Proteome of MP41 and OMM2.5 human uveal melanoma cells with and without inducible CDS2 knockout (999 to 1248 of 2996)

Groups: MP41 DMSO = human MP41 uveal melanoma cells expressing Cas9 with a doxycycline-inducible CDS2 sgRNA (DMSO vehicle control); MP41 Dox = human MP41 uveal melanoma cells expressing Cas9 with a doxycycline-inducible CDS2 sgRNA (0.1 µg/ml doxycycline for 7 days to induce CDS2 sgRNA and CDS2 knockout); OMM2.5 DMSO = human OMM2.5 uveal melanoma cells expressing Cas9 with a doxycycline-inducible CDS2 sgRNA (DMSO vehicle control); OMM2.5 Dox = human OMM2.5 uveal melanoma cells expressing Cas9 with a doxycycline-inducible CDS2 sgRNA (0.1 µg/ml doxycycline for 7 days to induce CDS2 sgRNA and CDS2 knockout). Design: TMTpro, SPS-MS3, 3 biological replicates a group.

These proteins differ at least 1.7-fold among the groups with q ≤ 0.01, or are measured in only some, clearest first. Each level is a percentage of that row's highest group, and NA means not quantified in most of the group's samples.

| Symbol | Protein name | MP41 DMSO | MP41 Dox | OMM2.5 DMSO | OMM2.5 Dox |
| --- | --- | --- | --- | --- | --- |
| RPS6KA1 | Ribosomal protein S6 kinase alpha-1 | 100 | 96 | 43 | 39 |
| FOXJ3 | Forkhead box protein J3 | 96 | 100 | 45 | 27 |
| USP1 | Ubiquitin carboxyl-terminal hydrolase 1 | 100 | 84 | 65 | 31 |
| IFT57 | Intraflagellar transport protein 57 homolog | 31 | 31 | 93 | 100 |
| PDPR | Pyruvate dehydrogenase phosphatase regulatory subunit, mitochondrial | 35 | 37 | 98 | 100 |
| SVIP | Small VCP/p97-interacting protein | 78 | 100 | 42 | 33 |
| GGT7 | Glutathione hydrolase 7 | 96 | 100 | 38 | 39 |
| ARID3B | AT-rich interactive domain-containing protein 3B | 30 | 17 | 100 | 65 |
| HACE1 | E3 ubiquitin-protein ligase HACE1 | 95 | 100 | 41 | 35 |
| TFAM | Transcription factor A, mitochondrial | 100 | 91 | 30 | 31 |
| TBL2 | Transducin beta-like protein 2 | 37 | 40 | 76 | 100 |
| MGAT4A | Alpha-1,3-mannosyl-glycoprotein 4-beta-N-acetylglucosaminyltransferase A | 35 | 41 | 100 | 78 |
| APBA1 | Amyloid-beta A4 precursor protein-binding family A member 1 | 84 | 100 | 34 | 42 |
| CHP1 | Calcineurin B homologous protein 1 | 87 | 100 | 34 | 37 |
| LIPT1 | Lipoyl amidotransferase LIPT1, mitochondrial | 47 | 36 | 98 | 100 |
| ARHGAP42 | Rho GTPase-activating protein 42 | 31 | 34 | 100 | 61 |
| FAM162A | Protein FAM162A | 100 | 80 | 32 | 28 |
| TRIM63 | E3 ubiquitin-protein ligase TRIM63 | 94 | 100 | 29 | 37 |
| NDC80 | Kinetochore protein NDC80 homolog | 100 | 90 | 93 | 29 |
| GORASP2 | Golgi reassembly-stacking protein 2 | 34 | 41 | 68 | 100 |
| ABCD1 | ATP-binding cassette sub-family D member 1 | 100 | 93 | 48 | 30 |
| MERTK | Tyrosine-protein kinase Mer | 36 | 35 | 100 | 81 |
| MAST2 | Microtubule-associated serine/threonine-protein kinase 2 | 100 | 100 | 44 | 38 |
| ENAH | Protein enabled homolog | 38 | 35 | 100 | 73 |
| CANT1 | Soluble calcium-activated nucleotidase 1 | 34 | 39 | 82 | 100 |
| DECR2 | Peroxisomal 2,4-dienoyl-CoA reductase [(3E)-enoyl-CoA-producing] | 32 | 35 | 88 | 100 |
| ENTR1 | Endosome-associated-trafficking regulator 1 | 44 | 35 | 100 | 94 |
| TYRP1 | 5,6-dihydroxyindole-2-carboxylic acid oxidase | 97 | 100 | 21 | 40 |
| GRAMD1A | Protein Aster-A | 36 | 32 | 100 | 77 |
| ALS2 | Alsin | 39 | 38 | 100 | 98 |
| ITPKB | Inositol-trisphosphate 3-kinase B | 34 | 41 | 100 | 77 |
| ARMC10 | Armadillo repeat-containing protein 10 | 41 | 39 | 95 | 100 |
| ERBB3 | Receptor tyrosine-protein kinase erbB-3 | 31 | 21 | 100 | 80 |
| RABEPK | Rab9 effector protein with kelch motifs | 35 | 39 | 71 | 100 |
| MSH2 | DNA mismatch repair protein Msh2 | 100 | 92 | 55 | 37 |
| ENDOD1 | Endonuclease domain-containing 1 protein | 40 | 39 | 91 | 100 |
| EIF2B3 | Translation initiation factor eIF2B subunit gamma | 100 | 99 | 37 | 35 |
| CHMP2A | Charged multivesicular body protein 2a | 100 | 98 | 46 | 39 |
| COA4 | Cytochrome c oxidase assembly factor 4 homolog, mitochondrial | 31 | 33 | 69 | 100 |
| STAU2 | Double-stranded RNA-binding protein Staufen homolog 2 | 37 | 38 | 100 | 86 |
| CERT1 | Ceramide transfer protein | 77 | 100 | 30 | 41 |
| HDDC3 | Guanosine-3',5'-bis(diphosphate) 3'-pyrophosphohydrolase MESH1 | 29 | 37 | 78 | 100 |
| PIK3AP1 | Phosphoinositide 3-kinase adapter protein 1 | 12 | 14 | 73 | 100 |
| CGGBP1 | CGG triplet repeat-binding protein 1 | 100 | 99 | 45 | 39 |
| FAM107B | Protein FAM107B | 28 | 36 | 79 | 100 |
| DOCK10 | Dedicator of cytokinesis protein 10 | 33 | 36 | 100 | 75 |
| EPN1 | Epsin-1 | 100 | 99 | 40 | 38 |
| EEIG2 | EEIG family member 2 | 74 | 100 | 35 | 38 |
| LARS2 | Leucine--tRNA ligase, mitochondrial | 100 | 97 | 38 | 37 |
| MSRA | Mitochondrial peptide methionine sulfoxide reductase | 91 | 100 | 39 | 48 |
| STK24 | Serine/threonine-protein kinase 24 | 100 | 98 | 42 | 39 |
| PCCA | Propionyl-CoA carboxylase alpha chain, mitochondrial | 33 | 35 | 77 | 100 |
| SPG7 | Mitochondrial inner membrane m-AAA protease component paraplegin | 88 | 100 | 35 | 42 |
| EPRS1 | Bifunctional glutamate/proline--tRNA ligase | 37 | 45 | 91 | 100 |
| SEC31A | Protein transport protein Sec31A | 100 | 100 | 39 | 54 |
| PPP2R1B | Serine/threonine-protein phosphatase 2A 65 kDa regulatory subunit A beta isoform | 45 | 38 | 100 | 91 |
| GALNT7 | N-acetylgalactosaminyltransferase 7 | 36 | 39 | 71 | 100 |
| MYH10 | Myosin-10 | 80 | 100 | 35 | 44 |
| MFSD8 | Major facilitator superfamily domain-containing protein 8 | 31 | 41 | 73 | 100 |
| MCM10 | Protein MCM10 homolog | 77 | 75 | 100 | 28 |
| PLEKHA8 | Pleckstrin homology domain-containing family A member 8 | 100 | 74 | 56 | 38 |
| NUF2 | Kinetochore protein Nuf2 | 87 | 81 | 100 | 29 |
| ACADM | Medium-chain specific acyl-CoA dehydrogenase, mitochondrial | 100 | 95 | 40 | 55 |
| C6orf47 | Uncharacterized protein C6orf47 | 100 | 68 | 41 | 35 |
| DBT | Lipoamide acyltransferase component of branched-chain alpha-keto acid dehydrogenase complex, mitochondrial | 95 | 100 | 37 | 55 |
| SSU72 | RNA polymerase II subunit A C-terminal domain phosphatase SSU72 | 30 | 37 | 100 | 79 |
| NRM | Nurim | 100 | 91 | 47 | 33 |
| VGF | Neurosecretory protein VGF | 24 | 28 | 20 | 100 |
| SP100 | Nuclear autoantigen Sp-100 | 41 | 37 | 100 | 97 |
| RHOA | Transforming protein RhoA | 98 | 100 | 43 | 23 |
| IFRD2 | Interferon-related developmental regulator 2 | 41 | 36 | 87 | 100 |
| HMMR | Hyaluronan mediated motility receptor | 95 | 90 | 100 | 30 |
| CIP2A | Protein CIP2A | 100 | 84 | 70 | 31 |
| TONSL | Tonsoku-like protein | 100 | 98 | 88 | 29 |
| COL11A1 | Collagen alpha-1(XI) chain | 100 | 93 | 34 | 56 |
| EIPR1 | EARP and GARP complex-interacting protein 1 | 34 | 39 | 85 | 100 |
| FLYWCH1 | FLYWCH-type zinc finger-containing protein 1 | 100 | 92 | 45 | 35 |
| ZFYVE16 | Zinc finger FYVE domain-containing protein 16 | 99 | 100 | 31 | 42 |
| PEG10 | Retrotransposon-derived protein PEG10 | 32 | 35 | 100 | 53 |
| TPM3 | Tropomyosin alpha-3 chain | 100 | 99 | 34 | 39 |
| FAM219B | Protein FAM219B | 29 | 36 | 64 | 100 |
| TMEM164 | Transmembrane protein 164 | 30 | 37 | 73 | 100 |
| PROSER2 | Proline and serine-rich protein 2 | 37 | 40 | 100 | 89 |
| ACAD8 | Isobutyryl-CoA dehydrogenase, mitochondrial | 35 | 35 | 78 | 100 |
| WASH2P | WAS protein family homolog 2 | 35 | 37 | 92 | 100 |
| OSGEPL1 | tRNA N6-adenosine threonylcarbamoyltransferase, mitochondrial | 45 | 40 | 98 | 100 |
| HGH1 | Protein HGH1 homolog | 36 | 37 | 100 | 85 |
| APC | Adenomatous polyposis coli protein | 100 | 84 | 62 | 38 |
| TDRKH | Tudor and KH domain-containing protein | 100 | 84 | 37 | 33 |
| NASP | Nuclear autoantigenic sperm protein | 100 | 96 | 55 | 34 |
| FUCA1 | Tissue alpha-L-fucosidase | 79 | 100 | 35 | 60 |
| SLC35B2 | Adenosine 3'-phospho 5'-phosphosulfate transporter 1 | 100 | 94 | 44 | 36 |
| FLNB | Filamin-B | 100 | 87 | 39 | 43 |
| OXCT1 | Succinyl-CoA:3-ketoacid coenzyme A transferase 1, mitochondrial | 96 | 100 | 37 | 49 |
| WDR62 | WD repeat-containing protein 62 | 100 | 96 | 61 | 36 |
| HSPD1 | 60 kDa heat shock protein, mitochondrial | 36 | 36 | 91 | 100 |
| CEP135 | Centrosomal protein of 135 kDa | 100 | 92 | 54 | 37 |
| LETMD1 | LETM1 domain-containing protein 1 | 91 | 100 | 38 | 51 |
| PRPSAP1 | Phosphoribosyl pyrophosphate synthase-associated protein 1 | 39 | 40 | 100 | 86 |
| GRPEL1 | GrpE protein homolog 1, mitochondrial | 41 | 37 | 90 | 100 |
| TXNRD2 | Thioredoxin reductase 2, mitochondrial | 29 | 39 | 83 | 100 |
| SLC26A11 | Sodium-independent sulfate anion transporter | 36 | 52 | 68 | 100 |
| SPART | Spartin | 100 | 95 | 67 | 39 |
| TAPBP | Tapasin | 95 | 100 | 38 | 49 |
| MYO1D | Unconventional myosin-Id | 94 | 100 | 64 | 38 |
| SLC4A1AP | Kanadaptin | 100 | 96 | 48 | 40 |
| PHLPP1 | PH domain leucine-rich repeat-containing protein phosphatase 1 | 38 | 35 | 100 | 42 |
| GABARAPL2 | Gamma-aminobutyric acid receptor-associated protein-like 2 | 73 | 100 | 30 | 43 |
| TLE1 | Transducin-like enhancer protein 1 | 97 | 100 | 45 | 41 |
| HSPE1 | 10 kDa heat shock protein, mitochondrial | 33 | 33 | 89 | 100 |
| RNF8 | E3 ubiquitin-protein ligase RNF8 | 100 | 87 | 47 | 36 |
| APOL2 | Apolipoprotein L2 | 100 | 74 | 45 | 39 |
| SMC1B | Structural maintenance of chromosomes protein 1B | 99 | 100 | 38 | 31 |
| LAMA1 | Laminin subunit alpha-1 | 41 | 36 | 100 | 88 |
| ARID2 | AT-rich interactive domain-containing protein 2 | 100 | 90 | 52 | 41 |
| NSF | Vesicle-fusing ATPase | 39 | 40 | 89 | 100 |
| GARS1 | Glycine--tRNA ligase | 36 | 46 | 54 | 100 |
| HBS1L | HBS1-like protein | 100 | 98 | 40 | 39 |
| ZNF813 | Zinc finger protein 813 | 100 | 97 | 39 | 34 |
| CHMP4A | Charged multivesicular body protein 4a | 40 | 46 | 95 | 100 |
| NME3 | Nucleoside diphosphate kinase 3 | 33 | 46 | 87 | 100 |
| ACACB | Acetyl-CoA carboxylase 2 | 35 | 41 | 89 | 100 |
| COX15 | Heme A synthase COX15 | 100 | 98 | 46 | 37 |
| IFT56 | Intraflagellar transport protein 56 | 43 | 38 | 100 | 96 |
| TMEM63B | Mechanosensitive cation channel TMEM63B | 100 | 96 | 42 | 40 |
| VWA1 | von Willebrand factor A domain-containing protein 1 | 97 | 100 | 24 | 27 |
| HARS2 | Histidine--tRNA ligase, mitochondrial | 100 | 99 | 39 | 50 |
| TMC6 | Transmembrane channel-like protein 6 | 42 | 29 | 100 | 66 |
| SLC30A9 | Proton-coupled zinc antiporter SLC30A9, mitochondrial | 38 | 42 | 86 | 100 |
| NET1 | Neuroepithelial cell-transforming gene 1 protein | 100 | 68 | 46 | 24 |
| CCDC88A | Girdin | 100 | 94 | 52 | 37 |
| RAB2A | Ras-related protein Rab-2A | 89 | 100 | 39 | 57 |
| CCAR2 | Cell cycle and apoptosis regulator protein 2 | 100 | 97 | 40 | 35 |
| TBC1D17 | TBC1 domain family member 17 | 35 | 49 | 82 | 100 |
| ACY1 | Aminoacylase-1 | 37 | 38 | 82 | 100 |
| IFT88 | Intraflagellar transport protein 88 homolog | 37 | 36 | 100 | 94 |
| MED15 | Mediator of RNA polymerase II transcription subunit 15 | 100 | 91 | 44 | 31 |
| MTX3 | Metaxin-3 | 100 | 84 | 38 | 50 |
| APBA2 | Amyloid-beta A4 precursor protein-binding family A member 2 | 41 | 34 | 81 | 100 |
| TPST2 | Protein-tyrosine sulfotransferase 2 | 39 | 47 | 91 | 100 |
| UBE2T | Ubiquitin-conjugating enzyme E2 T | 88 | 68 | 100 | 33 |
| TYMS | Thymidylate synthase | 100 | 76 | 97 | 31 |
| ALDH6A1 | Methylmalonate-semialdehyde/malonate-semialdehyde dehydrogenase [acylating], mitochondrial | 77 | 100 | 33 | 47 |
| BUB1 | Mitotic checkpoint serine/threonine-protein kinase BUB1 | 70 | 63 | 100 | 34 |
| CTDSPL2 | CTD small phosphatase-like protein 2 | 95 | 100 | 59 | 34 |
| CENPE | Centromere-associated protein E | 100 | 89 | 73 | 37 |
| ABR | Active breakpoint cluster region-related protein | 95 | 100 | 41 | 40 |
| ACO1 | Cytoplasmic aconitate hydratase | 82 | 100 | 31 | 44 |
| PDIA6 | Protein disulfide-isomerase A6 | 100 | 98 | 39 | 43 |
| CFDP1 | Craniofacial development protein 1 | 100 | 82 | 55 | 39 |
| EN2 | Homeobox protein engrailed-2 | 95 | 100 | 25 | 31 |
| STN1 | CST complex subunit STN1 | 40 | 46 | 100 | 99 |
| MFHAS1 | Malignant fibrous histiocytoma-amplified sequence 1 | 100 | 93 | 39 | 39 |
| FAM86B2 | Putative protein N-methyltransferase FAM86B2 | 32 | 32 | 100 | 77 |
| NCAPH2 | Condensin-2 complex subunit H2 | 100 | 89 | 60 | 33 |
| FASTKD1 | FAST kinase domain-containing protein 1, mitochondrial | 42 | 40 | 97 | 100 |
| WRNIP1 | ATPase WRNIP1 | 100 | 94 | 43 | 41 |
| VPS13B | Intermembrane lipid transfer protein VPS13B | 36 | 41 | 85 | 100 |
| SFT2D3 | Vesicle transport protein SFT2C | 36 | 45 | 80 | 100 |
| MTA2 | Metastasis-associated protein MTA2 | 100 | 96 | 45 | 38 |
| SLC46A1 | Proton-coupled folate transporter | 34 | 34 | 66 | 100 |
| RADX | RPA-related protein RADX | 83 | 100 | 36 | 47 |
| NDRG1 | Protein NDRG1 | 31 | 34 | 60 | 100 |
| TMEM65 | Transmembrane protein 65 | 35 | 35 | 80 | 100 |
| PLS3 | Plastin-3 | 100 | 99 | 37 | 41 |
| GASK1B | Golgi-associated kinase 1B | 100 | 80 | 58 | 33 |
| ATAD2 | ATPase family AAA domain-containing protein 2 | 64 | 66 | 100 | 29 |
| PBRM1 | Protein polybromo-1 | 96 | 100 | 41 | 40 |
| AHCYL1 | S-adenosylhomocysteine hydrolase-like protein 1 | 84 | 100 | 33 | 45 |
| NAV2 | Neuron navigator 2 | 100 | 88 | 66 | 31 |
| TRMT10C | tRNA methyltransferase 10 homolog C | 100 | 96 | 42 | 48 |
| DIAPH3 | Protein diaphanous homolog 3 | 96 | 100 | 70 | 32 |
| NXN | Nucleoredoxin | 36 | 39 | 100 | 82 |
| CBX6 | Chromobox protein homolog 6 | 99 | 100 | 46 | 36 |
| ANXA2 | Annexin A2 | 82 | 100 | 30 | 35 |
| METTL18 | Histidine protein methyltransferase 1 homolog | 40 | 39 | 100 | 98 |
| CCDC88C | Protein Daple | 35 | 35 | 100 | 71 |
| DIXDC1 | Dixin | 54 | 37 | 100 | 60 |
| EPB41L2 | Band 4.1-like protein 2 | 100 | 92 | 57 | 40 |
| FAM117B | Protein FAM117B | 39 | 33 | 100 | 67 |
| M6PR | Cation-dependent mannose-6-phosphate receptor | 100 | 98 | 41 | 54 |
| MVK | Mevalonate kinase | 71 | 100 | 36 | 62 |
| WDTC1 | WD and tetratricopeptide repeats protein 1 | 92 | 100 | 38 | 41 |
| ZWINT | Outer kinetochore KNL1 complex subunit ZWINT | 98 | 80 | 100 | 34 |
| HMGXB4 | HMG domain-containing protein 4 | 94 | 100 | 44 | 39 |
| PNKD | Probable thioesterase PNKD | 35 | 33 | 91 | 100 |
| COQ8B | Atypical kinase COQ8B, mitochondrial | 37 | 39 | 78 | 100 |
| ARHGAP11A | Rho GTPase-activating protein 11A | 100 | 79 | 81 | 30 |
| NUDCD1 | NudC domain-containing protein 1 | 43 | 45 | 100 | 98 |
| FAM91A1 | Protein FAM91A1 | 42 | 40 | 100 | 87 |
| EIF2B5 | Translation initiation factor eIF2B subunit epsilon | 100 | 98 | 40 | 38 |
| EMCN | Endomucin | 36 | 27 | 100 | 35 |
| UHRF1 | E3 ubiquitin-protein ligase UHRF1 | 53 | 47 | 100 | 33 |
| C6orf136 | Uncharacterized protein C6orf136 | 94 | 100 | 38 | 39 |
| MBLAC2 | Acyl-coenzyme A thioesterase MBLAC2 | 37 | 40 | 80 | 100 |
| BIRC5 | Baculoviral IAP repeat-containing protein 5 | 100 | 95 | 73 | 26 |
| PDE8A | High affinity cAMP-specific and IBMX-insensitive 3',5'-cyclic phosphodiesterase 8A | 92 | 100 | 51 | 40 |
| WIPI1 | WD repeat domain phosphoinositide-interacting protein 1 | 36 | 38 | 56 | 100 |
| GBE1 | 1,4-alpha-glucan-branching enzyme | 92 | 100 | 35 | 43 |
| PTPN13 | Tyrosine-protein phosphatase non-receptor type 13 | 41 | 42 | 95 | 100 |
| TRMT13 | tRNA:m(4)X modification enzyme TRM13 homolog | 100 | 97 | 38 | 43 |
| RRM1 | Ribonucleoside-diphosphate reductase large subunit | 100 | 75 | 87 | 34 |
| WDR47 | WD repeat-containing protein 47 | 98 | 100 | 41 | 51 |
| DUSP12 | Dual specificity protein phosphatase 12 | 40 | 41 | 100 | 96 |
| AIDA | Axin interactor, dorsalization-associated protein | 41 | 42 | 100 | 92 |
| PPIL2 | RING-type E3 ubiquitin-protein ligase PPIL2 | 100 | 95 | 53 | 43 |
| SLC5A6 | Sodium-dependent multivitamin transporter | 46 | 35 | 100 | 73 |
| SLC25A35 | Solute carrier family 25 member 35 | 40 | 51 | 64 | 100 |
| BAD | Bcl2-associated agonist of cell death | 100 | 90 | 40 | 35 |
| NCAPG2 | Condensin-2 complex subunit G2 | 100 | 87 | 92 | 33 |
| H1-4 | Histone H1.4 | 91 | 100 | 36 | 38 |
| DNAJC15 | DnaJ homolog subfamily C member 15 | 100 | 74 | 49 | 32 |
| SNUPN | Snurportin-1 | 100 | 95 | 64 | 31 |
| TSPAN6 | Tetraspanin-6 | 44 | 36 | 77 | 100 |
| SETMAR | Histone-lysine N-methyltransferase SETMAR | 96 | 100 | 52 | 37 |
| TNRC6A | Trinucleotide repeat-containing gene 6A protein | 100 | 84 | 68 | 36 |
| UIMC1 | BRCA1-A complex subunit RAP80 | 100 | 97 | 48 | 40 |
| PLEKHJ1 | Pleckstrin homology domain-containing family J member 1 | 36 | 31 | 100 | 95 |
| HDHD3 | Haloacid dehalogenase-like hydrolase domain-containing protein 3 | 38 | 39 | 60 | 100 |
| PRXL2A | Peroxiredoxin-like 2A | 37 | 60 | 59 | 100 |
| SLC43A3 | Equilibrative nucleobase transporter 1 | 40 | 28 | 100 | 48 |
| CLUH | Clustered mitochondria protein homolog | 100 | 79 | 49 | 40 |
| ZFAND1 | AN1-type zinc finger protein 1 | 41 | 44 | 94 | 100 |
| PTDSS1 | Phosphatidylserine synthase 1 | 39 | 33 | 100 | 91 |
| TACC3 | Transforming acidic coiled-coil-containing protein 3 | 57 | 51 | 100 | 29 |
| CETN2 | Centrin-2 | 89 | 100 | 37 | 44 |
| ACBD6 | Acyl-CoA-binding domain-containing protein 6 | 33 | 34 | 100 | 91 |
| NBN | Nibrin | 41 | 43 | 100 | 100 |
| DUSP22 | Dual specificity protein phosphatase 22 | 85 | 100 | 35 | 40 |
| MRI1 | Methylthioribose-1-phosphate isomerase | 37 | 37 | 100 | 78 |
| NCAPD3 | Condensin-2 complex subunit D3 | 100 | 85 | 79 | 37 |
| EXO1 | Exonuclease 1 | 46 | 46 | 100 | 27 |
| OTUD7B | OTU domain-containing protein 7B | 100 | 88 | 49 | 42 |
| DCAF6 | DDB1- and CUL4-associated factor 6 | 41 | 45 | 100 | 77 |
| MYL12B | Myosin regulatory light chain 12B | 100 | 99 | 42 | 61 |
| POMP | Proteasome maturation protein | 83 | 100 | 37 | 50 |
| INPP5K | Inositol polyphosphate 5-phosphatase K | 40 | 46 | 67 | 100 |
| NR2F2 | COUP transcription factor 2 | 100 | 93 | 39 | 33 |
| H3C1 | Histone H3.1 | 97 | 100 | 48 | 37 |
| NDUFAF7 | Protein arginine methyltransferase NDUFAF7, mitochondrial | 100 | 93 | 47 | 41 |
| TMEM161B | Transmembrane protein 161B | 89 | 100 | 39 | 50 |
| GOLPH3 | Golgi phosphoprotein 3 | 39 | 37 | 91 | 100 |
| AASDHPPT | L-aminoadipate-semialdehyde dehydrogenase-phosphopantetheinyl transferase | 37 | 34 | 98 | 100 |
| SLC25A33 | Solute carrier family 25 member 33 | 95 | 100 | 45 | 38 |
| RAB11B | Ras-related protein Rab-11B | 42 | 49 | 90 | 100 |
| ASB6 | Ankyrin repeat and SOCS box protein 6 | 73 | 40 | 100 | 50 |
| SSX2IP | Afadin- and alpha-actinin-binding protein | 100 | 73 | 35 | 33 |
| ZC3H12C | Probable ribonuclease ZC3H12C | 48 | 40 | 100 | 81 |
| SCAMP4 | Secretory carrier-associated membrane protein 4 | 39 | 45 | 83 | 100 |
| MCM7 | DNA replication licensing factor MCM7 | 100 | 93 | 54 | 34 |